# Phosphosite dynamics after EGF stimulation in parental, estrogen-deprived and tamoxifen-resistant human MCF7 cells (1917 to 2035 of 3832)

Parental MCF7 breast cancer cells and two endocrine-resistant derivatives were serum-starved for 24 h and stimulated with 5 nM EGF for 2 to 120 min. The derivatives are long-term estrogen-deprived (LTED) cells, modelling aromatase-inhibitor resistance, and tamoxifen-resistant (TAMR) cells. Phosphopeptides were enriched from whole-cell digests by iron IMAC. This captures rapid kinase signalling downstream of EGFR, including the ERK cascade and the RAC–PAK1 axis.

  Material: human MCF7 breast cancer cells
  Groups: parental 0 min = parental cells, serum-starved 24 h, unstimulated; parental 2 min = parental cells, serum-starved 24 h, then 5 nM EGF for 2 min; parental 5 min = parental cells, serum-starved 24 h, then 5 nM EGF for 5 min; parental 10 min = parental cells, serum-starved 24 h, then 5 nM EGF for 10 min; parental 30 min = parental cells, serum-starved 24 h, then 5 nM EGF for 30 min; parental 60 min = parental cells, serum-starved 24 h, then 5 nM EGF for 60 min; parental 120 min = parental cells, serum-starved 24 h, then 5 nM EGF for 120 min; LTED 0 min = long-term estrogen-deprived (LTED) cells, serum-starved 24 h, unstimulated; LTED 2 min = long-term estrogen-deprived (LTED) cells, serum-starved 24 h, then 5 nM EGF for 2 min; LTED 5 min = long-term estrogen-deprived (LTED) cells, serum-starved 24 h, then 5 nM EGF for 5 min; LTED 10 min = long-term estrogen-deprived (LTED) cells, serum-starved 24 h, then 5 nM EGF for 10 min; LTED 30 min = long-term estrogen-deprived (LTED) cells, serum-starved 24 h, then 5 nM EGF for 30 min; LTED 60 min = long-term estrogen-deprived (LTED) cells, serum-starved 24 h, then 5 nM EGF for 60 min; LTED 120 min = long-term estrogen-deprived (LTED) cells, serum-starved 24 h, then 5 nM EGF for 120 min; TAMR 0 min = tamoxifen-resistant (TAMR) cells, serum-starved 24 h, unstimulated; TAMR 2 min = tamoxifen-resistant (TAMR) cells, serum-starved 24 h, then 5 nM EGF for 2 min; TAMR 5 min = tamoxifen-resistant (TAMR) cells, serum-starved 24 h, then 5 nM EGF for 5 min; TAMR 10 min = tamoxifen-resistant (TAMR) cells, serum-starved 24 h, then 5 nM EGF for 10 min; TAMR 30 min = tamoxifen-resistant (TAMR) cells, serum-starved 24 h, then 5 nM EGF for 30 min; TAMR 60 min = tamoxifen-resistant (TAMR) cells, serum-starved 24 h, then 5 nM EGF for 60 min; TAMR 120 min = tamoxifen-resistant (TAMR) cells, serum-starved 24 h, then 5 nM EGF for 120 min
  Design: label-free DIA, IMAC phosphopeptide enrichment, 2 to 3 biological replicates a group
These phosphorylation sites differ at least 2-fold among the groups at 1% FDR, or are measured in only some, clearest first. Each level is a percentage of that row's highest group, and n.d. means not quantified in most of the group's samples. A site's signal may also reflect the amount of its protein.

Gene name,Residue,Accession,Name,parental 0 min,parental 2 min,parental 5 min,parental 10 min,parental 30 min,parental 60 min,parental 120 min,LTED 0 min,LTED 2 min,LTED 5 min,LTED 10 min,LTED 30 min,LTED 60 min,LTED 120 min,TAMR 0 min,TAMR 2 min,TAMR 5 min,TAMR 10 min,TAMR 30 min,TAMR 60 min,TAMR 120 min
ULK1,S556,O75385,Serine/threonine-protein kinase ULK1,25,48,41,32,36,29,34,20,20,17,16,16,18,20,84,100,71,59,61,61,54
DCP1B,S283,Q8IZD4,mRNA-decapping enzyme 1B,67,73,49,37,71,72,100,38,26,36,16,24,30,8,23,34,18,11,10,13,22
RESF1,S1708,Q9HCM1,Retroelement silencing factor 1,54,50,n.d.,100,70,59,55,29,n.d.,38,47,28,n.d.,15,12,23,31,15,19,17,22
ELF1,S334,P32519,ETS-related transcription factor Elf-1,55,53,48,41,57,70,46,100,91,80,79,65,75,99,16,13,19,n.d.,17,n.d.,n.d.
ATP1B3,S8,P54709,Sodium/potassium-transporting ATPase subunit beta-3,28,24,n.d.,24,26,n.d.,30,63,64,54,60,61,55,51,94,69,100,83,88,85,90
CNNM3,S691,Q8NE01,Metal transporter CNNM3,n.d.,15,12,17,13,14,12,62,100,77,60,76,59,81,n.d.,n.d.,n.d.,n.d.,n.d.,n.d.,n.d.
TSC1,S1100,Q92574,Hamartin,38,46,48,64,89,71,8,46,37,41,65,75,100,79,35,42,64,69,83,80,78
EML3,S198,Q32P44,Echinoderm microtubule-associated protein-like 3,n.d.,n.d.,38,50,n.d.,14,20,22,49,87,100,91,79,32,n.d.,11,5,n.d.,n.d.,n.d.,n.d.
SLC7A2,S646,P52569,Cationic amino acid transporter 2,84,84,68,61,77,90,100,41,35,28,31,35,n.d.,61,n.d.,32,17,12,13,n.d.,n.d.
BAZ1B,S349,Q9UIG0,Tyrosine-protein kinase BAZ1B,84,81,83,76,81,89,100,76,72,77,74,68,76,100,43,32,n.d.,29,n.d.,n.d.,38
NCK1,S85,P16333,SH2/SH3 adapter protein NCK1,25,20,57,48,25,29,29,41,39,84,100,58,47,39,28,39,66,92,50,40,39
PRPF40A,S34,O75400,Pre-mRNA-processing factor 40 homolog A,92,79,80,98,86,64,100,39,27,38,48,39,33,36,56,79,83,87,98,72,63
TACC2,S2317 and/or S2321,O95359,Transforming acidic coiled-coil-containing protein 2,55,60,86,100,95,74,70,32,41,46,40,40,39,41,17,28,31,33,29,24,23
NAPEPLD,S43,Q6IQ20,N-acyl-phosphatidylethanolamine-hydrolyzing phospholipase D,n.d.,26,n.d.,n.d.,n.d.,33,9,84,91,87,98,89,85,100,n.d.,24,37,n.d.,10,17,16
PLCH1,S1535,Q4KWH8,"1-phosphatidylinositol 4,5-bisphosphate phosphodiesterase eta-1",22,n.d.,13,n.d.,23,13,13,100,55,52,53,61,71,59,32,33,47,21,29,38,39
MTMR14,S530,Q8NCE2,"Phosphatidylinositol-3,5-bisphosphate 3-phosphatase MTMR14",n.d.,23,28,58,50,30,11,12,12,30,74,99,100,71,n.d.,7,31,34,39,34,13
IRF2BPL,S69,Q9H1B7,Probable E3 ubiquitin-protein ligase IRF2BPL,20,25,32,40,32,23,21,21,18,32,48,46,32,20,26,44,75,83,100,68,40
UMPS,S214,P11172,Uridine 5'-monophosphate synthase,90,94,100,86,97,86,84,85,74,67,83,70,87,92,27,36,32,38,38,33,32
PKP2,S197,Q99959,Plakophilin-2,12,16,17,13,17,19,16,n.d.,n.d.,10,11,n.d.,17,n.d.,30,44,100,n.d.,33,40,35
SRGAP3,S837,O43295,SLIT-ROBO Rho GTPase-activating protein 3,n.d.,n.d.,n.d.,17,n.d.,n.d.,n.d.,19,32,69,97,86,100,45,n.d.,n.d.,n.d.,n.d.,n.d.,n.d.,n.d.
ELF3,S215,P78545,ETS-related transcription factor Elf-3,n.d.,n.d.,n.d.,n.d.,n.d.,n.d.,n.d.,n.d.,n.d.,n.d.,n.d.,n.d.,n.d.,13,92,73,60,60,73,99,100
PALM3,S375,A6NDB9,Paralemmin-3,66,61,57,49,52,57,64,95,87,94,87,95,92,100,43,45,40,32,41,41,37
TAF2,S1185,Q6P1X5,Transcription initiation factor TFIID subunit 2,13,12,12,66,55,12,63,8,10,8,10,46,9,48,95,90,99,91,88,100,89
CEP170B,S512,Q9Y4F5,Centrosomal protein of 170 kDa protein B,n.d.,14,13,8,n.d.,n.d.,23,28,64,34,72,34,100,72,n.d.,n.d.,n.d.,n.d.,n.d.,6,7
C1orf198,S175,Q9H425,Uncharacterized protein C1orf198,100,30,58,71,76,82,83,53,43,36,44,61,45,70,24,8,n.d.,n.d.,21,19,26
TRIM56,T442,Q9BRZ2,E3 ubiquitin-protein ligase TRIM56,60,45,48,38,37,51,63,92,100,74,93,68,89,87,20,14,22,21,19,9,38
CHEK1,S280,O14757,Serine/threonine-protein kinase Chk1,n.d.,18,42,68,33,24,n.d.,27,39,67,100,74,60,39,n.d.,n.d.,43,59,n.d.,24,16
SEPTIN7,T426,Q16181,Septin-7,12,15,10,15,28,38,7,36,34,28,51,35,35,36,65,100,77,83,74,63,57
SH3BP2,S444,P78314,SH3 domain-binding protein 2,79,52,67,83,83,78,100,98,92,94,89,92,90,95,38,21,24,24,34,30,23
H1-3,T147,P16402,Histone H1.3,14,18,3,13,13,28,31,73,60,63,35,34,58,100,46,22,15,11,12,9,17
PDLIM5,S360,Q96HC4,PDZ and LIM domain protein 5,82,56,83,100,78,60,86,29,39,59,80,68,54,28,8,10,20,27,30,22,20
DYNC1LI1,S207,Q9Y6G9,Cytoplasmic dynein 1 light intermediate chain 1,46,42,38,37,44,42,46,79,69,68,93,80,88,100,36,33,34,30,38,41,35
RERE,S1266,Q9P2R6,Arginine-glutamic acid dipeptide repeats protein,78,80,96,97,78,83,77,74,75,86,100,77,74,78,33,49,87,70,66,41,38
ANAPC1,S703,Q9H1A4,Anaphase-promoting complex subunit 1,99,100,89,88,100,90,81,22,20,21,21,20,26,20,57,60,54,64,54,n.d.,53
STK3,S406,Q13188,Serine/threonine-protein kinase 3,91,62,84,78,81,100,93,69,39,64,36,46,82,9,18,12,10,n.d.,n.d.,11,n.d.
ATP1A1,S16,P05023,Sodium/potassium-transporting ATPase subunit alpha-1,25,37,30,n.d.,26,19,38,26,24,27,22,30,27,23,93,97,100,87,77,78,70
SLIRP,S102,Q9GZT3,"SRA stem-loop-interacting RNA-binding protein, mitochondrial",43,45,46,40,45,44,46,35,38,36,33,35,32,35,100,90,79,74,87,83,72
HMGB1,S100,P09429,High mobility group protein B1,38,40,37,37,40,38,31,71,63,62,78,70,77,52,76,58,70,74,100,75,74
KLHL36,S17,Q8N4N3,Kelch-like protein 36,44,66,69,96,100,88,67,32,32,35,51,57,54,47,14,23,45,27,43,36,30
HIVEP1,S698,P15822,Zinc finger protein 40,83,98,76,82,100,96,88,19,n.d.,32,53,33,37,30,8,35,29,29,9,n.d.,n.d.
DSP,S2825,P15924,Desmoplakin,100,90,82,74,5,89,88,44,48,49,45,39,44,38,28,6,18,16,16,22,31
PRPF40B,S832,Q6NWY9,Pre-mRNA-processing factor 40 homolog B,66,35,53,56,53,51,66,70,71,100,74,92,77,67,21,26,27,31,31,22,27
NEK4,S563,P51957,Serine/threonine-protein kinase Nek4,58,56,39,59,51,48,61,82,71,91,40,100,47,77,24,21,12,24,15,15,29
HR,S416,O43593,Lysine-specific demethylase hairless,79,68,79,91,79,100,64,20,20,13,17,20,n.d.,n.d.,n.d.,n.d.,n.d.,n.d.,n.d.,n.d.,n.d.
BORCS6,S168,Q96GS4,BLOC-1-related complex subunit 6,60,47,29,52,33,35,41,26,27,21,17,26,17,26,100,71,47,88,56,83,67
HNRNPF,S104,P52597,Heterogeneous nuclear ribonucleoprotein F,40,30,40,43,50,49,50,27,6,27,32,10,53,54,51,52,55,57,20,100,100
TMEM94,S445,Q12767,Transmembrane protein 94,100,78,74,84,89,77,82,n.d.,17,25,n.d.,22,7,n.d.,30,30,8,28,14,30,35
NUP214,S792,P35658,Nuclear pore complex protein Nup214,16,16,21,14,19,16,15,32,39,58,41,39,37,33,40,83,100,55,44,45,40
MEF2D,S251,Q14814,Myocyte-specific enhancer factor 2D,93,100,89,74,75,84,74,48,36,38,36,31,33,35,37,11,13,41,46,44,70
NPM1,S243,P06748,Nucleophosmin,67,67,58,56,57,56,52,44,31,42,35,39,41,44,100,89,78,86,74,85,77
PTPN13,S240,Q12923,Tyrosine-protein phosphatase non-receptor type 13,12,n.d.,21,24,23,17,15,87,79,83,81,91,91,100,27,24,30,30,34,31,34
S100A11,S5,P31949,Protein S100-A11,21,30,27,35,63,81,34,13,17,15,21,48,44,43,21,12,24,24,63,100,59
CCDC88C,S1601,Q9P219,Protein Daple,28,20,30,32,24,21,33,64,67,100,58,65,58,44,34,66,46,40,30,22,11
ARHGEF12,S1327,Q9NZN5,Rho guanine nucleotide exchange factor 12,n.d.,n.d.,29,39,n.d.,22,18,28,43,71,95,100,70,39,n.d.,51,48,56,31,29,28
SULT2B1,S350,O00204,Sulfotransferase 2B1,95,46,26,99,39,50,66,39,38,21,7,31,9,14,100,30,36,87,27,58,53
CCNL1,S355,Q9UK58,Cyclin-L1,36,15,8,n.d.,11,10,n.d.,77,56,46,34,59,n.d.,76,48,49,48,90,87,86,100
SYDE2,S317,Q5VT97,Rho GTPase-activating protein SYDE2,74,92,87,88,100,84,81,n.d.,21,33,42,30,33,37,19,n.d.,12,18,n.d.,22,24
PAK2,T143,Q13177,Serine/threonine-protein kinase PAK 2,15,11,14,20,17,n.d.,17,78,100,80,70,81,76,97,52,57,55,61,55,71,67
TJP3,S164,O95049,Tight junction protein ZO-3,92,100,76,86,90,86,87,54,45,35,36,47,39,44,46,32,43,42,43,45,48
ARHGEF7,T704,Q14155,Rho guanine nucleotide exchange factor 7,n.d.,20,31,19,18,17,n.d.,43,61,100,45,n.d.,44,34,46,64,n.d.,56,50,n.d.,51
PHKA1,S981,P46020,"Phosphorylase b kinase regulatory subunit alpha, skeletal muscle isoform",100,87,70,70,74,73,83,17,21,26,13,12,14,18,18,n.d.,n.d.,6,5,n.d.,5
GRHL2,T164,Q6ISB3,Grainyhead-like protein 2 homolog,n.d.,n.d.,34,10,n.d.,n.d.,n.d.,n.d.,n.d.,53,66,13,n.d.,n.d.,n.d.,100,66,65,19,n.d.,n.d.
ZNF106,S641,Q9H2Y7,Zinc finger protein 106,92,100,95,84,79,83,89,29,30,25,27,30,31,32,42,34,35,41,42,41,45
ZNRF2,S135,Q8NHG8,E3 ubiquitin-protein ligase ZNRF2,89,85,87,78,92,82,100,66,85,70,36,73,41,44,20,26,18,23,29,22,42
DBF4,S413,Q9UBU7,Protein DBF4 homolog A,27,35,27,25,28,32,31,87,91,64,95,93,67,100,82,83,62,70,54,62,47
SLC9A7,S545,Q96T83,Sodium/hydrogen exchanger 7,45,40,13,23,36,42,41,87,97,89,76,96,100,86,31,39,26,24,25,29,21
OFD1,S735 and/or S736 and/or T737,O75665,Centriole and centriolar satellite protein OFD1,n.d.,n.d.,n.d.,10,n.d.,n.d.,n.d.,34,24,n.d.,51,n.d.,100,n.d.,5,n.d.,n.d.,n.d.,n.d.,n.d.,n.d.
MAP4,S696,P27816,Microtubule-associated protein 4,15,22,12,14,17,27,20,20,14,22,19,9,17,11,75,49,32,71,65,100,69
BCLAF1,S183,Q9NYF8,Bcl-2-associated transcription factor 1,20,25,22,21,24,20,22,26,26,25,25,24,26,26,100,97,44,93,65,81,59
H2BC21,S39,Q16778,Histone H2B type 2-E,36,21,16,20,30,27,31,73,74,75,62,87,77,100,60,73,40,57,54,53,51
NSFL1C,S114,Q9UNZ2,NSFL1 cofactor p47,52,47,43,43,51,50,49,95,86,92,87,92,92,100,41,35,25,35,34,37,35
ABCC4,S668,O15439,ATP-binding cassette sub-family C member 4,19,17,11,8,19,24,21,17,n.d.,n.d.,n.d.,n.d.,n.d.,n.d.,53,55,53,23,58,31,100
AFF4,S180,Q9UHB7,AF4/FMR2 family member 4,81,88,78,76,75,82,72,47,48,46,47,41,39,35,96,90,77,88,86,100,89
SYNE1,T8360,Q8NF91,Nesprin-1,91,100,81,80,78,81,80,18,10,10,8,11,14,9,10,7,26,20,15,24,22
IQSEC1,S107,Q6DN90,IQ motif and SEC7 domain-containing protein 1,28,41,76,86,55,41,25,20,31,52,73,62,60,43,27,56,92,100,97,70,37
FNBP4,S499,Q8N3X1,Formin-binding protein 4,70,51,71,61,63,65,72,42,39,40,35,40,34,34,79,78,86,76,81,85,100
PDZD8,S521,Q8NEN9,PDZ domain-containing protein 8,33,21,52,54,28,26,43,82,73,71,58,100,82,69,31,13,17,27,13,15,18
NRBF2,S113,Q96F24,Nuclear receptor-binding factor 2,90,77,77,90,79,82,100,64,58,64,63,42,55,58,34,27,29,30,35,31,40
ALDOC,S45,P09972,Fructose-bisphosphate aldolase C,31,31,27,29,32,36,39,75,76,74,80,85,93,100,88,70,85,73,81,95,78
AACS,S412,Q86V21,Acetoacetyl-CoA synthetase,35,40,45,41,47,46,35,100,42,39,63,38,79,35,17,n.d.,29,6,24,n.d.,25
FLNB,S1505,O75369,Filamin-B,65,68,68,65,67,71,69,90,87,86,95,92,94,100,37,29,41,42,40,46,42
MON1A,S153,Q86VX9,Vacuolar fusion protein MON1 homolog A,100,95,85,88,85,93,94,37,35,31,32,29,29,33,95,65,41,68,68,78,93
POM121C,S355,A8CG34,Nuclear envelope pore membrane protein POM 121C,n.d.,n.d.,n.d.,50,18,n.d.,n.d.,n.d.,n.d.,15,40,53,30,n.d.,n.d.,32,40,59,100,73,22
AQR,S16,O60306,RNA helicase aquarius,n.d.,n.d.,n.d.,n.d.,n.d.,n.d.,n.d.,n.d.,n.d.,n.d.,n.d.,n.d.,n.d.,n.d.,n.d.,76,100,n.d.,4,n.d.,n.d.
PSMA1,S177,P25786,Proteasome subunit alpha type-1,32,37,35,29,34,39,31,92,83,83,76,96,92,100,75,65,72,63,73,91,84
ZC3H13,S1240,Q5T200,Zinc finger CCCH domain-containing protein 13,39,30,35,48,39,30,26,39,40,38,49,55,43,37,75,72,85,82,93,100,62
CARMIL2,S1268,Q6F5E8,"Capping protein, Arp2/3 and myosin-I linker protein 2",n.d.,n.d.,n.d.,n.d.,n.d.,n.d.,n.d.,n.d.,18,12,n.d.,11,n.d.,n.d.,48,95,91,100,78,66,44
USO1,S942,O60763,General vesicular transport factor p115,80,85,76,82,86,91,82,100,88,85,84,78,84,100,49,46,38,44,43,47,56
PUS1,T426,Q9Y606,Pseudouridylate synthase 1 homolog,59,62,66,76,64,74,100,10,33,n.d.,n.d.,22,17,12,45,72,72,42,34,18,69
RAPH1,S610,Q70E73,Ras-associated and pleckstrin homology domains-containing protein 1,13,18,52,43,19,12,10,19,47,83,100,60,42,22,8,10,39,38,25,21,13
PEBP1,S52,P30086,Phosphatidylethanolamine-binding protein 1,41,19,18,31,38,34,41,75,66,69,68,73,66,79,87,52,72,78,81,95,100
KRT19,S35,P08727,"Keratin, type I cytoskeletal 19",91,65,78,69,74,100,94,45,55,56,68,55,60,63,28,27,19,27,27,28,31
RAB14,S180,P61106,Ras-related protein Rab-14,22,20,16,30,28,17,24,n.d.,12,4,10,4,9,7,100,36,35,77,51,90,55
AJUBA,S137,Q96IF1,LIM domain-containing protein ajuba,42,91,74,n.d.,n.d.,n.d.,75,100,60,68,74,91,88,79,23,14,13,23,24,18,20
ARHGAP32,S952,A7KAX9,Rho GTPase-activating protein 32,78,79,60,n.d.,n.d.,22,66,55,95,96,48,81,74,100,23,14,n.d.,18,17,n.d.,n.d.
PPL,S1657,O60437,Periplakin,17,21,28,25,24,23,22,57,55,78,65,61,55,47,52,73,100,75,67,69,48
IQSEC2,S741,Q5JU85,IQ motif and SEC7 domain-containing protein 2,17,18,18,19,17,19,15,72,60,96,70,61,100,75,36,48,56,35,37,39,42
PPP1R12A,S299,O14974,Protein phosphatase 1 regulatory subunit 12A,24,24,24,20,21,23,24,49,40,51,41,47,50,53,100,72,79,67,71,74,79
SURF2,T195,Q15527,Surfeit locus protein 2,39,40,37,38,40,45,45,55,47,45,49,44,51,58,92,100,87,96,86,85,95
RAB8A,S111,P61006,Ras-related protein Rab-8A,n.d.,n.d.,n.d.,n.d.,n.d.,n.d.,n.d.,93,82,76,81,81,84,100,21,19,19,20,17,24,18
MIA2,S1204,Q96PC5,Melanoma inhibitory activity protein 2,17,20,30,23,31,22,17,n.d.,100,77,73,81,n.d.,n.d.,32,28,29,17,12,25,13
MDC1,S168,Q14676,Mediator of DNA damage checkpoint protein 1,37,36,36,40,45,40,40,51,35,43,33,39,45,51,77,93,74,81,83,88,100
SCRIB,S504,Q14160,Protein scribble homolog,76,93,94,78,100,89,87,78,70,79,86,77,76,61,19,26,49,39,35,31,33
MTCL1,S306,Q9Y4B5,Microtubule cross-linking factor 1,20,n.d.,18,17,21,18,20,44,32,32,25,32,31,29,94,100,74,76,92,88,87
BRIP1,T113,Q9BX63,Fanconi anemia group J protein,30,29,62,65,62,25,68,39,42,46,100,42,64,45,12,18,15,14,15,10,9
SEPTIN9,S85,Q9UHD8,Septin-9,83,100,90,57,88,97,88,68,69,59,67,49,61,72,42,20,17,30,37,45,42
REPS1,S273,Q96D71,RalBP1-associated Eps domain-containing protein 1,n.d.,n.d.,n.d.,7,n.d.,n.d.,n.d.,n.d.,n.d.,n.d.,n.d.,n.d.,n.d.,n.d.,52,92,86,100,87,59,41
DCLK1,S355,O15075,Serine/threonine-protein kinase DCLK1,n.d.,n.d.,9,n.d.,n.d.,n.d.,n.d.,95,98,84,n.d.,100,79,97,n.d.,n.d.,n.d.,n.d.,n.d.,n.d.,n.d.
TNRC18,S611,O15417,Trinucleotide repeat-containing gene 18 protein,58,41,35,61,62,38,76,100,79,91,64,73,80,89,33,10,34,17,34,13,46
MFAP1,S94,P55081,Microfibrillar-associated protein 1,21,32,27,30,36,36,29,42,49,48,60,59,55,46,69,89,100,69,86,88,64
TOMM34,S93,Q15785,Mitochondrial import receptor subunit TOM34,90,95,79,83,100,76,95,47,46,44,55,50,66,67,43,22,24,22,27,27,35
SRCIN1,S987,Q9C0H9,SRC kinase signaling inhibitor 1,69,65,64,60,57,57,67,92,66,98,93,100,79,85,43,21,27,34,30,37,31
ACSS2,S267,Q9NR19,"Acetyl-coenzyme A synthetase, cytoplasmic",46,46,41,33,28,38,39,83,100,85,96,80,94,93,14,7,20,21,20,18,21
SEC61B,S49,P60468,Protein transport protein Sec61 subunit beta,15,21,23,33,n.d.,n.d.,n.d.,19,34,41,51,82,83,54,33,57,83,49,78,100,57
EIF4EBP1,S65,Q13541,Eukaryotic translation initiation factor 4E-binding protein 1,29,40,57,77,50,40,14,45,25,82,100,80,77,60,35,21,73,55,51,41,28
FKBP3,S36,Q00688,Peptidyl-prolyl cis-trans isomerase FKBP3,37,31,30,30,33,33,34,87,75,84,83,97,93,100,48,45,42,41,42,46,50
IRF2BP2,S240,Q7Z5L9,Interferon regulatory factor 2-binding protein 2,34,n.d.,57,69,n.d.,38,37,50,45,90,100,62,55,53,n.d.,50,73,69,39,29,23
SMIM13,S58 and/or S60,P0DJ93,Small integral membrane protein 13,57,36,45,52,52,58,69,26,20,18,23,15,14,9,51,83,52,87,75,93,100
PTK2,S840,Q05397,Focal adhesion kinase 1,20,26,37,23,26,24,22,84,83,100,77,86,83,85,43,54,56,39,42,50,45